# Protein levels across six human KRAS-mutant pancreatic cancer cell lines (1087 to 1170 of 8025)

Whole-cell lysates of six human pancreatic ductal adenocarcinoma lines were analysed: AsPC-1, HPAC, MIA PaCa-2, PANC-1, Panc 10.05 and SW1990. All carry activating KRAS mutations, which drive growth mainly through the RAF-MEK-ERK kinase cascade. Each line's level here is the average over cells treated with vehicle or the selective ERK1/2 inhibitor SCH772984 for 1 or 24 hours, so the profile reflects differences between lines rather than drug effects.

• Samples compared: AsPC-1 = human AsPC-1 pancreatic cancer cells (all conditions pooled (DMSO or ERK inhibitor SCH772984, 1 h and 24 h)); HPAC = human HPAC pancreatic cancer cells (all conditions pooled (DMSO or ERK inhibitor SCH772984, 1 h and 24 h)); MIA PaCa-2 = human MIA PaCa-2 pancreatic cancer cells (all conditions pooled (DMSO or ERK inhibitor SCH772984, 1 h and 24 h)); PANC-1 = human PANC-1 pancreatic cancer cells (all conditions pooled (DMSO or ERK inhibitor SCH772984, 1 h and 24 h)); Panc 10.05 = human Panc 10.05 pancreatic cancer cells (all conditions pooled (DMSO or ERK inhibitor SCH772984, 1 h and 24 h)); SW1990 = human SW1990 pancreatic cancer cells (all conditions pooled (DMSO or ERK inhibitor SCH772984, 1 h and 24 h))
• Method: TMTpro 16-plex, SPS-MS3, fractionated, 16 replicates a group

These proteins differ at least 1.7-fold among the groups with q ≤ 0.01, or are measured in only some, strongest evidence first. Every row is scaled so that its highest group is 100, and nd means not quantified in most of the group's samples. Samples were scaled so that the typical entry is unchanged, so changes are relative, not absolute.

| Gene | Name | AsPC-1 | HPAC | MIA PaCa-2 | PANC-1 | Panc 10.05 | SW1990 |
| --- | --- | --- | --- | --- | --- | --- | --- |
| SURF2 | Surfeit locus protein 2 | 100 | 82 | 17 | 3 | 99 | 28 |
| C1orf122 | Uncharacterized protein C1orf122 | 3 | 100 | 11 | 13 | 7 | 6 |
| PPCS | Phosphopantothenate--cysteine ligase | 5 | 100 | 9 | 24 | 22 | 3 |
| RHOBTB3 | Rho-related BTB domain-containing protein 3 | nd | nd | nd | nd | 100 | 2 |
| STX8 | Syntaxin-8 | 6 | 10 | 100 | 3 | nd | 14 |
| SELENOS | Selenoprotein S | 24 | 82 | 3 | 100 | 84 | 57 |
| FAM43A | Protein FAM43A | 3 | nd | nd | 7 | 100 | nd |
| SERGEF | Secretion-regulating guanine nucleotide exchange factor | 5 | nd | 66 | 100 | 71 | 3 |
| B4GALT5 | Beta-1,4-galactosyltransferase 5 | 100 | 79 | nd | nd | nd | 3 |
| ZMAT5 | Zinc finger matrin-type protein 5 | 11 | 4 | 3 | 4 | nd | 100 |
| BCORL1 | BCL-6 corepressor-like protein 1 | nd | nd | 100 | 38 | nd | 3 |
| MAGI1 | Membrane-associated guanylate kinase, WW and PDZ domain-containing protein 1 | 67 | 31 | 3 | 4 | 3 | 100 |
| HSP90AB4P | Putative heat shock protein HSP 90-beta 4 | 18 | 20 | 33 | 3 | 11 | 100 |
| ERGIC2 | Endoplasmic reticulum-Golgi intermediate compartment protein 2 | 33 | 58 | 40 | 23 | 3 | 100 |
| KIF13B | Kinesin-like protein KIF13B | 43 | 100 | 5 | 3 | 13 | 30 |
| POGLUT3 | Protein O-glucosyltransferase 3 | 3 | 49 | 30 | 100 | 84 | 47 |
| POGLUT2 | Protein O-glucosyltransferase 2 | 15 | 3 | 43 | 100 | nd | 76 |
| STXBP1 | Syntaxin-binding protein 1 | 3 | 21 | 77 | 100 | 44 | 34 |
| LLGL2 | LLGL scribble cell polarity complex component 2 | 51 | 100 | 3 | 14 | 81 | 25 |
| DISP2 | Protein dispatched homolog 2 | nd | nd | nd | 3 | 100 | 4 |
| PRKCE/PRKCH | Protein kinase C epsilon type | 24 | 100 | 3 | 5 | 17 | 60 |
| BRSK2/BRSK1 | Serine/threonine-protein kinase BRSK2 | 3 | nd | 16 | 100 | nd | nd |
| NDRG2 | Protein NDRG2 | nd | 3 | 33 | nd | nd | 100 |
| ENO2 | Gamma-enolase | 3 | 48 | 41 | 32 | 19 | 100 |
| METTL26 | Methyltransferase-like 26 | 35 | 11 | 3 | nd | 26 | 100 |
| LYRM2 | LYR motif-containing protein 2 | 39 | 64 | 100 | 3 | nd | 20 |
| BLOC1S6 | Biogenesis of lysosome-related organelles complex 1 subunit 6 | nd | 100 | nd | 3 | nd | nd |
| SH3KBP1 | SH3 domain-containing kinase-binding protein 1 | 23 | 13 | 3 | 58 | 45 | 100 |
| CEACAM1 | Cell adhesion molecule CEACAM1 | 100 | 13 | nd | nd | nd | 3 |
| NTAN1 | Protein N-terminal asparagine amidohydrolase | 9 | 71 | 17 | 100 | 3 | 4 |
| STXBP6 | Syntaxin-binding protein 6 | 3 | 4 | nd | nd | 100 | 88 |
| IFITM2 | Interferon-induced transmembrane protein 2 | nd | nd | 3 | 100 | 40 | 16 |
| ATP7A | Copper-transporting ATPase 1 | 9 | 20 | nd | 5 | 3 | 100 |
| CLDN3 | Claudin-3 | 91 | 100 | 4 | 12 | 96 | 3 |
| RERE | Arginine-glutamic acid dipeptide repeats protein | 3 | 100 | 43 | 33 | nd | 54 |
| PRKCG | Protein kinase C gamma type | nd | 100 | 9 | nd | nd | 3 |
| WDR20 | WD repeat-containing protein 20 | nd | 3 | 50 | 17 | 100 | 7 |
| ATP8B1 | Phospholipid-transporting ATPase IC | 74 | 31 | nd | nd | 100 | 3 |
| ZDHHC17 | Palmitoyltransferase ZDHHC17 | 12 | 13 | nd | 77 | 100 | 3 |
| SLC15A4 | Solute carrier family 15 member 4 | 10 | 23 | nd | 100 | 3 | 3 |
| PARP9 | Protein mono-ADP-ribosyltransferase PARP9 | 3 | 15 | 7 | 13 | 100 | 52 |
| RPL37 | Large ribosomal subunit protein eL37 | 13 | 64 | 36 | 6 | 100 | 3 |
| MIS18A | Protein Mis18-alpha | 8 | nd | 100 | 17 | 3 | 13 |
| STEAP2 | Metalloreductase STEAP2 | 100 | 3 | nd | nd | nd | 6 |
| BOLA1 | BolA-like protein 1 | 8 | 18 | nd | 100 | 9 | 3 |
| NAA40 | N-alpha-acetyltransferase 40 | 100 | 80 | 66 | 47 | 24 | 3 |
| RPP21 | Ribonuclease P protein subunit p21 | 10 | 8 | 4 | 100 | 3 | 10 |
| ALKBH3 | Alpha-ketoglutarate-dependent dioxygenase alkB homolog 3 | 5 | nd | 63 | 100 | 3 | 10 |
| COQ8A | Atypical kinase COQ8A, mitochondrial | 11 | 5 | 100 | nd | 95 | 3 |
| AKR1D1 | Aldo-keto reductase family 1 member D1 | 51 | nd | 100 | 3 | nd | 30 |
| NDUFA3 | NADH dehydrogenase [ubiquinone] 1 alpha subcomplex subunit 3 | 26 | 15 | 9 | 100 | 3 | 10 |
| PPFIA3 | Liprin-alpha-3 | 3 | nd | 5 | 9 | 100 | 76 |
| PLD2 | Phospholipase D2 | 17 | 5 | 100 | 3 | 13 | 12 |
| TOPBP1 | DNA topoisomerase 2-binding protein 1 | 3 | 11 | 73 | 40 | 100 | 14 |
| TMEM30B | Cell cycle control protein 50B | nd | 100 | nd | nd | 32 | 3 |
| MRPL52 | Large ribosomal subunit protein mL52 | 83 | 100 | 3 | 51 | 34 | 29 |
| ZNF532 | Zinc finger protein 532 | 29 | 100 | 6 | 3 | 5 | 3 |
| TM7SF2 | Delta(14)-sterol reductase TM7SF2 | 3 | 100 | 16 | 68 | 11 | 9 |
| STRADA | STE20-related kinase adapter protein alpha | nd | 3 | 25 | 100 | 9 | 6 |
| MOSPD1 | Motile sperm domain-containing protein 1 | 45 | 4 | nd | 100 | 4 | 3 |
| NUDT4 | Diphosphoinositol polyphosphate phosphohydrolase 2 | nd | 100 | 3 | nd | nd | 34 |
| PLA2R1 | Secretory phospholipase A2 receptor | 100 | nd | nd | nd | nd | 2 |
| PRKCZ | Protein kinase C zeta type | 17 | 100 | 35 | 11 | 3 | 16 |
| ENTPD5 | Nucleoside diphosphate phosphatase ENTPD5 | 100 | nd | 3 | nd | nd | 8 |
| ERCC5 | DNA excision repair protein ERCC-5 | 73 | 60 | 24 | nd | 3 | 100 |
| TUFT1 | Tuftelin | 35 | 100 | 3 | 47 | 25 | 54 |
| RELL1 | RELT-like protein 1 | 95 | nd | 3 | 100 | nd | 34 |
| SH3D19 | SH3 domain-containing protein 19 | 15 | 100 | 13 | 34 | 16 | 3 |
| ADAP1 | Arf-GAP with dual PH domain-containing protein 1 | 100 | 55 | 3 | nd | 45 | 42 |
| MYO1B | Unconventional myosin-Ib | 93 | 59 | 3 | 36 | 100 | 97 |
| NEDD4 | E3 ubiquitin-protein ligase NEDD4 | 100 | 3 | 27 | 63 | 32 | 40 |
| TEX30 | Testis-expressed protein 30 | nd | 26 | 3 | 100 | nd | 14 |
| PSD3 | PH and SEC7 domain-containing protein 3 | 9 | 16 | 100 | nd | nd | 3 |
| TM7SF3 | Transmembrane 7 superfamily member 3 | 15 | 100 | 3 | nd | nd | nd |
| AIF1L | Allograft inflammatory factor 1-like | nd | 100 | 3 | 6 | 34 | 41 |
| USP42 | Ubiquitin carboxyl-terminal hydrolase 42 | 100 | nd | 68 | 7 | nd | 3 |
| EEF2K | Eukaryotic elongation factor 2 kinase | 100 | 3 | 20 | 4 | 48 | 37 |
| UBE2J2 | Ubiquitin-conjugating enzyme E2 J2 | 3 | 20 | 17 | 100 | 10 | 7 |
| MRPS6 | Small ribosomal subunit protein bS6m | 48 | 22 | 21 | 100 | 3 | 20 |
| RNF4 | E3 ubiquitin-protein ligase RNF4 | 10 | 75 | 41 | 28 | 100 | 3 |
| SEMA4B | Semaphorin-4B | 29 | 4 | 9 | 100 | 3 | 9 |
| ARRB2 | Beta-arrestin-2 | 3 | nd | 100 | 32 | nd | 19 |
| FLYWCH2 | FLYWCH family member 2 | 16 | 10 | 100 | 80 | 3 | 76 |
| HAUS1 | HAUS augmin-like complex subunit 1 | 4 | 100 | 61 | 17 | 27 | 3 |